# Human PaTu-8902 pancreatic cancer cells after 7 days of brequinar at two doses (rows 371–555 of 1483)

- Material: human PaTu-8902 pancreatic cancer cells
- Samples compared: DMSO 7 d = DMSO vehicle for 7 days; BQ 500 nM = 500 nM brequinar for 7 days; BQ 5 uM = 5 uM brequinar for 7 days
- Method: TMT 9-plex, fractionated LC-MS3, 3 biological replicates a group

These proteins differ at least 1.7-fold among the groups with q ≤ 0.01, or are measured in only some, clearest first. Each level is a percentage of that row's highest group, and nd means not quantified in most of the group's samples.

- BTB/POZ domain-containing protein KCTD5 (KCTD5)	DMSO 7 d = 99, BQ 500 nM = 100, BQ 5 uM = 33
- Tripartite motif-containing protein 26 (TRIM26)	DMSO 7 d = 100, BQ 500 nM = 52, BQ 5 uM = 38
- Histone H1.2 (H1-2)	DMSO 7 d = 100, BQ 500 nM = 30, BQ 5 uM = 17
- N-acylethanolamine-hydrolyzing acid amidase (NAAA)	DMSO 7 d = 100, BQ 500 nM = 81, BQ 5 uM = 40
- Complement C3 (C3)	DMSO 7 d = 38, BQ 500 nM = 69, BQ 5 uM = 100
- UBX domain-containing protein 7 (UBXN7)	DMSO 7 d = 40, BQ 500 nM = 47, BQ 5 uM = 100
- Disks large homolog 5 (DLG5)	DMSO 7 d = 100, BQ 500 nM = 83, BQ 5 uM = 44
- Multimerin-2 (MMRN2)	DMSO 7 d = 91, BQ 500 nM = 100, BQ 5 uM = 45
- Small ribosomal subunit protein eS6 (RPS6)	DMSO 7 d = 100, BQ 500 nM = 61, BQ 5 uM = 39
- Nicotinamide phosphoribosyltransferase (NAMPT)	DMSO 7 d = 36, BQ 500 nM = 39, BQ 5 uM = 100
- Pyruvate carboxylase, mitochondrial (PC)	DMSO 7 d = 42, BQ 500 nM = 100, BQ 5 uM = 76
- Lysosomal protective protein (CTSA)	DMSO 7 d = 42, BQ 500 nM = 77, BQ 5 uM = 100
- Solute carrier family 25 member 16 (SLC25A16)	DMSO 7 d = 100, BQ 500 nM = 71, BQ 5 uM = 44
- tRNA N6-adenosine threonylcarbamoyltransferase (OSGEP)	DMSO 7 d = 33, BQ 500 nM = 46, BQ 5 uM = 100
- Starch-binding domain-containing protein 1 (STBD1)	DMSO 7 d = 40, BQ 500 nM = 99, BQ 5 uM = 100
- DnaJ homolog subfamily B member 2 (DNAJB2)	DMSO 7 d = 42, BQ 500 nM = 70, BQ 5 uM = 100
- Ribonuclease T2 (RNASET2)	DMSO 7 d = 36, BQ 500 nM = 72, BQ 5 uM = 100
- WW domain-binding protein 2 (WBP2)	DMSO 7 d = 100, BQ 500 nM = 57, BQ 5 uM = 40
- Syntaxin-binding protein 4 (STXBP4)	DMSO 7 d = 100, BQ 500 nM = 39, BQ 5 uM = 46
- UL16-binding protein 2 (ULBP2)	DMSO 7 d = 42, BQ 500 nM = 100, BQ 5 uM = 79
- Probable ATP-dependent RNA helicase DHX37 (DHX37)	DMSO 7 d = 100, BQ 500 nM = 63, BQ 5 uM = 44
- Class E basic helix-loop-helix protein 41 (BHLHE41)	DMSO 7 d = 39, BQ 500 nM = 100, BQ 5 uM = 92
- Solute carrier family 12 member 4 (SLC12A4)	DMSO 7 d = 44, BQ 500 nM = 69, BQ 5 uM = 100
- Phospholipid phosphatase 3 (PLPP3)	DMSO 7 d = 100, BQ 500 nM = 60, BQ 5 uM = 35
- Large ribosomal subunit protein bL12m (MRPL12)	DMSO 7 d = 100, BQ 500 nM = 65, BQ 5 uM = 41
- Nucleolar GTP-binding protein 2 (GNL2)	DMSO 7 d = 100, BQ 500 nM = 62, BQ 5 uM = 42
- Choline kinase alpha (CHKA)	DMSO 7 d = 100, BQ 500 nM = 41, BQ 5 uM = 50
- tRNA wybutosine-synthesizing protein 4 (LCMT2)	DMSO 7 d = 100, BQ 500 nM = 41, BQ 5 uM = 35
- Cold-inducible RNA-binding protein (CIRBP)	DMSO 7 d = 100, BQ 500 nM = 61, BQ 5 uM = 33
- Small ribosomal subunit protein uS4 (RPS9)	DMSO 7 d = 100, BQ 500 nM = 57, BQ 5 uM = 40
- Translation initiation factor eIF2 assembly protein (CDC123)	DMSO 7 d = 100, BQ 500 nM = 45, BQ 5 uM = 40
- Semaphorin-3C (SEMA3C)	DMSO 7 d = 61, BQ 500 nM = 100, BQ 5 uM = 41
- AMP deaminase 2 (AMPD2)	DMSO 7 d = 100, BQ 500 nM = 35, BQ 5 uM = 32
- Large ribosomal subunit protein uL2 (RPL8)	DMSO 7 d = 100, BQ 500 nM = 59, BQ 5 uM = 43
- Leukocyte surface antigen CD47 (CD47)	DMSO 7 d = 45, BQ 500 nM = 86, BQ 5 uM = 100
- Elongator complex protein 4 (ELP4)	DMSO 7 d = 100, BQ 500 nM = 44, BQ 5 uM = 32
- Small ribosomal subunit protein eS10 (RPS10)	DMSO 7 d = 100, BQ 500 nM = 60, BQ 5 uM = 40
- Protein naked cuticle homolog 2 (NKD2)	DMSO 7 d = 47, BQ 500 nM = 100, BQ 5 uM = 36
- Tyrosine-protein kinase Lck (LCK)	DMSO 7 d = 43, BQ 500 nM = 100, BQ 5 uM = 94
- Small ribosomal subunit protein eS24 (RPS24)	DMSO 7 d = 100, BQ 500 nM = 59, BQ 5 uM = 39
- Mesothelin (MSLN)	DMSO 7 d = 92, BQ 500 nM = 100, BQ 5 uM = 44
- Tyrosine-protein kinase FRK (FRK)	DMSO 7 d = 41, BQ 500 nM = 84, BQ 5 uM = 100
- Large ribosomal subunit protein uL3 (RPL3)	DMSO 7 d = 100, BQ 500 nM = 64, BQ 5 uM = 43
- Proline/serine-rich coiled-coil protein 1 (PSRC1)	DMSO 7 d = 100, BQ 500 nM = 58, BQ 5 uM = 40
- Regulation of nuclear pre-mRNA domain-containing protein 1B (RPRD1B)	DMSO 7 d = 43, BQ 500 nM = 56, BQ 5 uM = 100
- Leydig cell tumor 10 kDa protein homolog (C19orf53)	DMSO 7 d = 100, BQ 500 nM = 75, BQ 5 uM = 44
- Small ribosomal subunit protein eS4, X isoform (RPS4X)	DMSO 7 d = 100, BQ 500 nM = 62, BQ 5 uM = 40
- Sorting nexin-17 (SNX17)	DMSO 7 d = 100, BQ 500 nM = 61, BQ 5 uM = 46
- Mitochondrial ribonuclease P catalytic subunit (PRORP)	DMSO 7 d = 100, BQ 500 nM = 83, BQ 5 uM = 43
- Probable aminopeptidase NPEPL1 (NPEPL1)	DMSO 7 d = 38, BQ 500 nM = 59, BQ 5 uM = 100
- Neuropilin-2 (NRP2)	DMSO 7 d = 100, BQ 500 nM = 76, BQ 5 uM = 44
- Small ribosomal subunit protein bS21m (MRPS21)	DMSO 7 d = 41, BQ 500 nM = 100, BQ 5 uM = 70
- Solute carrier family 66 member 3 (SLC66A3)	DMSO 7 d = 41, BQ 500 nM = 72, BQ 5 uM = 100
- Ankyrin repeat domain-containing protein 11 (ANKRD11)	DMSO 7 d = 100, BQ 500 nM = 72, BQ 5 uM = 45
- Matrix-remodeling-associated protein 7 (MXRA7)	DMSO 7 d = 41, BQ 500 nM = 82, BQ 5 uM = 100
- Aldehyde dehydrogenase family 3 member B1 (ALDH3B1)	DMSO 7 d = 44, BQ 500 nM = 80, BQ 5 uM = 100
- Nucleoredoxin (NXN)	DMSO 7 d = 26, BQ 500 nM = 68, BQ 5 uM = 100
- Low-density lipoprotein receptor (LDLR)	DMSO 7 d = 100, BQ 500 nM = 91, BQ 5 uM = 45
- Rho-related GTP-binding protein RhoD (RHOD)	DMSO 7 d = 46, BQ 500 nM = 63, BQ 5 uM = 100
- Large ribosomal subunit protein uL1 (RPL10A)	DMSO 7 d = 100, BQ 500 nM = 53, BQ 5 uM = 39
- Tripeptidyl-peptidase 1 (TPP1)	DMSO 7 d = 43, BQ 500 nM = 85, BQ 5 uM = 100
- Macrophage-capping protein (CAPG)	DMSO 7 d = 37, BQ 500 nM = 53, BQ 5 uM = 100
- RNA binding motif protein, X-linked-like-1 (RBMXL1)	DMSO 7 d = 43, BQ 500 nM = 73, BQ 5 uM = 100
- CDGSH iron-sulfur domain-containing protein 2 (CISD2)	DMSO 7 d = 45, BQ 500 nM = 80, BQ 5 uM = 100
- Nitric oxide-associated protein 1 (NOA1)	DMSO 7 d = 100, BQ 500 nM = 74, BQ 5 uM = 44
- DEP domain-containing protein 1A (DEPDC1)	DMSO 7 d = 100, BQ 500 nM = 80, BQ 5 uM = 45
- ATP-dependent RNA helicase DDX18 (DDX18)	DMSO 7 d = 100, BQ 500 nM = 67, BQ 5 uM = 39
- Complement C1r subcomponent-like protein (C1RL)	DMSO 7 d = 100, BQ 500 nM = 98, BQ 5 uM = 42
- Bromodomain-containing protein 1 (BRD1)	DMSO 7 d = 100, BQ 500 nM = 72, BQ 5 uM = 41
- E3 ubiquitin-protein ligase RNFT2 (RNFT2)	DMSO 7 d = 100, BQ 500 nM = 71, BQ 5 uM = 42
- Ribosomal RNA small subunit methyltransferase NEP1 (EMG1)	DMSO 7 d = 100, BQ 500 nM = 66, BQ 5 uM = 47
- E3 ubiquitin-protein ligase HECTD1 (HECTD1)	DMSO 7 d = 100, BQ 500 nM = 43, BQ 5 uM = 36
- Sickle tail protein homolog (KIAA1217)	DMSO 7 d = 46, BQ 500 nM = 66, BQ 5 uM = 100
- RNA-binding protein 34 (RBM34)	DMSO 7 d = 100, BQ 500 nM = 58, BQ 5 uM = 45
- Large ribosomal subunit protein eL24 (RPL24)	DMSO 7 d = 100, BQ 500 nM = 59, BQ 5 uM = 42
- Small ribosomal subunit protein uS3 (RPS3)	DMSO 7 d = 100, BQ 500 nM = 57, BQ 5 uM = 40
- Calpain-15 (CAPN15)	DMSO 7 d = 100, BQ 500 nM = 73, BQ 5 uM = 35
- Ribosomal RNA-processing protein 8 (RRP8)	DMSO 7 d = 100, BQ 500 nM = 78, BQ 5 uM = 42
- GTPase Era, mitochondrial (ERAL1)	DMSO 7 d = 100, BQ 500 nM = 72, BQ 5 uM = 44
- Endonuclease III-like protein 1 (NTHL1)	DMSO 7 d = 100, BQ 500 nM = 85, BQ 5 uM = 43
- 3-ketodihydrosphingosine reductase (KDSR)	DMSO 7 d = 46, BQ 500 nM = 77, BQ 5 uM = 100
- Integrin beta-4 (ITGB4)	DMSO 7 d = 100, BQ 500 nM = 82, BQ 5 uM = 46
- UPF0688 protein C1orf174 (C1orf174)	DMSO 7 d = 100, BQ 500 nM = 74, BQ 5 uM = 45
- Nucleolar RNA helicase 2 (DDX21)	DMSO 7 d = 100, BQ 500 nM = 51, BQ 5 uM = 41
- Fructosamine-3-kinase (FN3K)	DMSO 7 d = 42, BQ 500 nM = 64, BQ 5 uM = 100
- Serpin B8 (SERPINB8)	DMSO 7 d = 39, BQ 500 nM = 47, BQ 5 uM = 100
- PIN2/TERF1-interacting telomerase inhibitor 1 (PINX1)	DMSO 7 d = 100, BQ 500 nM = 67, BQ 5 uM = 44
- Small ribosomal subunit protein eS8 (RPS8)	DMSO 7 d = 100, BQ 500 nM = 62, BQ 5 uM = 45
- Insulin-like growth factor-binding protein 6 (IGFBP6)	DMSO 7 d = 76, BQ 500 nM = 100, BQ 5 uM = 37
- Enhancer of mRNA-decapping protein 4 (EDC4)	DMSO 7 d = 44, BQ 500 nM = 53, BQ 5 uM = 100
- G2 and S phase-expressed protein 1 (GTSE1)	DMSO 7 d = 45, BQ 500 nM = 72, BQ 5 uM = 100
- Pleckstrin homology domain-containing family B member 1 (PLEKHB1)	DMSO 7 d = 42, BQ 500 nM = 100, BQ 5 uM = 94
- G-protein coupled receptor family C group 5 member B (GPRC5B)	DMSO 7 d = 52, BQ 500 nM = 100, BQ 5 uM = 46
- Ras GTPase-activating protein 3 (RASA3)	DMSO 7 d = 100, BQ 500 nM = 62, BQ 5 uM = 43
- Transmembrane protein 87A (TMEM87A)	DMSO 7 d = 48, BQ 500 nM = 89, BQ 5 uM = 100
- Elongation factor 1-alpha 1 (EEF1A1)	DMSO 7 d = 100, BQ 500 nM = 43, BQ 5 uM = 38
- Dimethyladenosine transferase (DIMT1)	DMSO 7 d = 100, BQ 500 nM = 59, BQ 5 uM = 46
- Small ribosomal subunit protein eS7 (RPS7)	DMSO 7 d = 100, BQ 500 nM = 61, BQ 5 uM = 42
- Lipid droplet-regulating VLDL assembly factor AUP1 (AUP1)	DMSO 7 d = 46, BQ 500 nM = 75, BQ 5 uM = 100
- Rap1 GTPase-GDP dissociation stimulator 1 (RAP1GDS1)	DMSO 7 d = 100, BQ 500 nM = 43, BQ 5 uM = 38
- 26S proteasome non-ATPase regulatory subunit 5 (PSMD5)	DMSO 7 d = 48, BQ 500 nM = 43, BQ 5 uM = 100
- Lanosterol synthase (LSS)	DMSO 7 d = 100, BQ 500 nM = 64, BQ 5 uM = 45
- E9PMS6_HUMAN LIM domain only protein 7 (LMO7)	DMSO 7 d = 43, BQ 500 nM = 72, BQ 5 uM = 100
- Low-density lipoprotein receptor-related protein 11 (LRP11)	DMSO 7 d = 100, BQ 500 nM = 75, BQ 5 uM = 45
- E3 ubiquitin-protein ligase MIB2 (MIB2)	DMSO 7 d = 88, BQ 500 nM = 100, BQ 5 uM = 45
- Serine/threonine-protein kinase greatwall (MASTL)	DMSO 7 d = 38, BQ 500 nM = 62, BQ 5 uM = 100
- NADPH:adrenodoxin oxidoreductase, mitochondrial (FDXR)	DMSO 7 d = 45, BQ 500 nM = 83, BQ 5 uM = 100
- Protein cordon-bleu (COBL)	DMSO 7 d = 46, BQ 500 nM = 100, BQ 5 uM = 91
- Large ribosomal subunit protein uL22 (RPL17)	DMSO 7 d = 100, BQ 500 nM = 60, BQ 5 uM = 42
- Deformed epidermal autoregulatory factor 1 homolog (DEAF1)	DMSO 7 d = 100, BQ 500 nM = 72, BQ 5 uM = 45
- SUMO-activating enzyme subunit 2 (UBA2)	DMSO 7 d = 38, BQ 500 nM = 47, BQ 5 uM = 100
- Metalloreductase STEAP2 (STEAP2)	DMSO 7 d = 100, BQ 500 nM = 94, BQ 5 uM = 46
- Acidic leucine-rich nuclear phosphoprotein 32 family member E (ANP32E)	DMSO 7 d = 38, BQ 500 nM = 53, BQ 5 uM = 100
- PCNA-associated factor (PCLAF)	DMSO 7 d = 100, BQ 500 nM = 70, BQ 5 uM = 43
- Transcription factor MafF (MAFF)	DMSO 7 d = 43, BQ 500 nM = 100, BQ 5 uM = 87
- DnaJ homolog subfamily C member 15 (DNAJC15)	DMSO 7 d = 100, BQ 500 nM = 69, BQ 5 uM = 43
- Mitochondrial import inner membrane translocase subunit Tim8 B (TIMM8B)	DMSO 7 d = 26, BQ 500 nM = 41, BQ 5 uM = 100
- Programmed cell death 1 ligand 1 (CD274)	DMSO 7 d = 46, BQ 500 nM = 100, BQ 5 uM = 70
- Tumor necrosis factor receptor superfamily member 1A (TNFRSF1A)	DMSO 7 d = 100, BQ 500 nM = 57, BQ 5 uM = 42
- Protein Tob2 (TOB2)	DMSO 7 d = 100, BQ 500 nM = 65, BQ 5 uM = 44
- Mitochondrial thiamine pyrophosphate carrier (SLC25A19)	DMSO 7 d = 44, BQ 500 nM = 85, BQ 5 uM = 100
- Large ribosomal subunit protein eL18 (RPL18)	DMSO 7 d = 100, BQ 500 nM = 65, BQ 5 uM = 45
- Probable proline--tRNA ligase, mitochondrial (PARS2)	DMSO 7 d = 46, BQ 500 nM = 74, BQ 5 uM = 100
- Transmembrane protein 230 (TMEM230)	DMSO 7 d = 48, BQ 500 nM = 82, BQ 5 uM = 100
- Large ribosomal subunit protein uL11 (RPL12)	DMSO 7 d = 100, BQ 500 nM = 62, BQ 5 uM = 44
- LYR motif-containing protein 1 (LYRM1)	DMSO 7 d = 44, BQ 500 nM = 100, BQ 5 uM = 66
- Geranylgeranyl transferase type-2 subunit beta (RABGGTB)	DMSO 7 d = 100, BQ 500 nM = 41, BQ 5 uM = 42
- Muscleblind-like protein 2 (MBNL2)	DMSO 7 d = 43, BQ 500 nM = 58, BQ 5 uM = 100
- Large ribosomal subunit protein uL6 (RPL9)	DMSO 7 d = 100, BQ 500 nM = 63, BQ 5 uM = 42
- Synaptojanin-2 (SYNJ2)	DMSO 7 d = 100, BQ 500 nM = 47, BQ 5 uM = 41
- NAD-capped RNA hydrolase NUDT12 (NUDT12)	DMSO 7 d = 100, BQ 500 nM = 61, BQ 5 uM = 46
- Unconventional myosin-X (MYO10)	DMSO 7 d = 100, BQ 500 nM = 64, BQ 5 uM = 44
- MAPK regulated corepressor interacting protein 2 (MCRIP2)	DMSO 7 d = 100, BQ 500 nM = 67, BQ 5 uM = 42
- Small ribosomal subunit protein eS1 (RPS3A)	DMSO 7 d = 100, BQ 500 nM = 65, BQ 5 uM = 43
- Transcription initiation factor IIA subunit 2 (GTF2A2)	DMSO 7 d = 43, BQ 500 nM = 57, BQ 5 uM = 100
- Heat shock protein HSP 90-beta (HSP90AB1)	DMSO 7 d = 100, BQ 500 nM = 43, BQ 5 uM = 39
- Guanine deaminase (GDA)	DMSO 7 d = 37, BQ 500 nM = 55, BQ 5 uM = 100
- ADP-ribosylhydrolase ARH3 (ADPRS)	DMSO 7 d = 43, BQ 500 nM = 56, BQ 5 uM = 100
- Keratin, type I cytoskeletal 19 (KRT19)	DMSO 7 d = 40, BQ 500 nM = 82, BQ 5 uM = 100
- Ras-related protein Rap-2b (RAP2B)	DMSO 7 d = 47, BQ 500 nM = 77, BQ 5 uM = 100
- Protein dpy-30 homolog (DPY30)	DMSO 7 d = 34, BQ 500 nM = 46, BQ 5 uM = 100
- 2'-5'-oligoadenylate synthase 3 (OAS3)	DMSO 7 d = 38, BQ 500 nM = 100, BQ 5 uM = 66
- Long-chain fatty acid transport protein 2 (SLC27A2)	DMSO 7 d = 47, BQ 500 nM = 76, BQ 5 uM = 100
- Protein AHNAK2 (AHNAK2)	DMSO 7 d = 45, BQ 500 nM = 79, BQ 5 uM = 100
- Small ribosomal subunit protein uS12 (RPS23)	DMSO 7 d = 100, BQ 500 nM = 63, BQ 5 uM = 40
- Serine/threonine-protein kinase VRK2 (VRK2)	DMSO 7 d = 100, BQ 500 nM = 50, BQ 5 uM = 40
- Small ribosomal subunit protein uS7 (RPS5)	DMSO 7 d = 100, BQ 500 nM = 58, BQ 5 uM = 43
- Large ribosomal subunit protein uL14 (RPL23)	DMSO 7 d = 100, BQ 500 nM = 59, BQ 5 uM = 46
- Methylmalonate-semialdehyde/malonate-semialdehyde dehydrogenase [acylating], mitochondrial (ALDH6A1)	DMSO 7 d = 46, BQ 500 nM = 89, BQ 5 uM = 100
- Annexin A1 (ANXA1)	DMSO 7 d = 38, BQ 500 nM = 43, BQ 5 uM = 100
- Transducin beta-like protein 3 (TBL3)	DMSO 7 d = 100, BQ 500 nM = 75, BQ 5 uM = 46
- HBS1-like protein (HBS1L)	DMSO 7 d = 100, BQ 500 nM = 48, BQ 5 uM = 41
- G protein-regulated inducer of neurite outgrowth 1 (GPRIN1)	DMSO 7 d = 44, BQ 500 nM = 100, BQ 5 uM = 47
- WD repeat-containing protein 26 (WDR26)	DMSO 7 d = 48, BQ 500 nM = 65, BQ 5 uM = 100
- Thiol S-methyltransferase TMT1B (TMT1B)	DMSO 7 d = 47, BQ 500 nM = 100, BQ 5 uM = 88
- Serine protease FAM111A (FAM111A)	DMSO 7 d = 100, BQ 500 nM = 58, BQ 5 uM = 46
- E3 ubiquitin-protein ligase AMFR (AMFR)	DMSO 7 d = 100, BQ 500 nM = 73, BQ 5 uM = 47
- Large ribosomal subunit protein eL34 (RPL34)	DMSO 7 d = 100, BQ 500 nM = 65, BQ 5 uM = 46
- Tumor necrosis factor alpha-induced protein 2 (TNFAIP2)	DMSO 7 d = 47, BQ 500 nM = 70, BQ 5 uM = 100
- Small ribosomal subunit protein eS12 (RPS12)	DMSO 7 d = 100, BQ 500 nM = 59, BQ 5 uM = 43
- Nucleoside diphosphate kinase 3 (NME3)	DMSO 7 d = 47, BQ 500 nM = 100, BQ 5 uM = 96
- Breakpoint cluster region protein (BCR)	DMSO 7 d = 100, BQ 500 nM = 50, BQ 5 uM = 43
- Protein S100-A14 (S100A14)	DMSO 7 d = 45, BQ 500 nM = 45, BQ 5 uM = 100
- Leukocyte elastase inhibitor (SERPINB1)	DMSO 7 d = 40, BQ 500 nM = 57, BQ 5 uM = 100
- Selenide, water dikinase 1 (SEPHS1)	DMSO 7 d = 42, BQ 500 nM = 54, BQ 5 uM = 100
- SUMO-activating enzyme subunit 1 (SAE1)	DMSO 7 d = 39, BQ 500 nM = 49, BQ 5 uM = 100
- Ankyrin-3 (ANK3)	DMSO 7 d = 100, BQ 500 nM = 47, BQ 5 uM = 49
- Cobalamin trafficking protein CblD (MMADHC)	DMSO 7 d = 100, BQ 500 nM = 59, BQ 5 uM = 46
- Transforming growth factor beta-1 proprotein (TGFB1)	DMSO 7 d = 100, BQ 500 nM = 62, BQ 5 uM = 48
- U4/U6 small nuclear ribonucleoprotein Prp31 (PRPF31)	DMSO 7 d = 100, BQ 500 nM = 76, BQ 5 uM = 47
- Serine palmitoyltransferase 3 (SPTLC3)	DMSO 7 d = 43, BQ 500 nM = 84, BQ 5 uM = 100
- Complement C4-A (C4A)	DMSO 7 d = 42, BQ 500 nM = 76, BQ 5 uM = 100
- Large ribosomal subunit protein eL13 (RPL13)	DMSO 7 d = 100, BQ 500 nM = 61, BQ 5 uM = 46
- Thioredoxin reductase 1, cytoplasmic (TXNRD1)	DMSO 7 d = 46, BQ 500 nM = 40, BQ 5 uM = 100
- E3 SUMO-protein ligase ZNF451 (ZNF451)	DMSO 7 d = 100, BQ 500 nM = 89, BQ 5 uM = 47
- Peroxisomal bifunctional enzyme (EHHADH)	DMSO 7 d = 47, BQ 500 nM = 72, BQ 5 uM = 100
- Tyrosine-protein phosphatase non-receptor type 9 (PTPN9)	DMSO 7 d = 43, BQ 500 nM = 64, BQ 5 uM = 100
- Zinc finger protein 814 (ZNF814)	DMSO 7 d = 100, BQ 500 nM = 64, BQ 5 uM = 43
- PRELI domain-containing protein 1, mitochondrial (PRELID1)	DMSO 7 d = 100, BQ 500 nM = 61, BQ 5 uM = 45
- AN1-type zinc finger protein 5 (ZFAND5)	DMSO 7 d = 100, BQ 500 nM = 56, BQ 5 uM = 41
- Metal transporter CNNM4 (CNNM4)	DMSO 7 d = 48, BQ 500 nM = 71, BQ 5 uM = 100
- Translation machinery-associated protein 7 (TMA7)	DMSO 7 d = 100, BQ 500 nM = 43, BQ 5 uM = 41
- tRNA (guanine(6)-N(2))-methyltransferase THUMP3 (THUMPD3)	DMSO 7 d = 100, BQ 500 nM = 44, BQ 5 uM = 39
- Alkaline phosphatase, placental type (ALPP)	DMSO 7 d = 46, BQ 500 nM = 71, BQ 5 uM = 100
- Succinyl-CoA:3-ketoacid coenzyme A transferase 1, mitochondrial (OXCT1)	DMSO 7 d = 45, BQ 500 nM = 85, BQ 5 uM = 100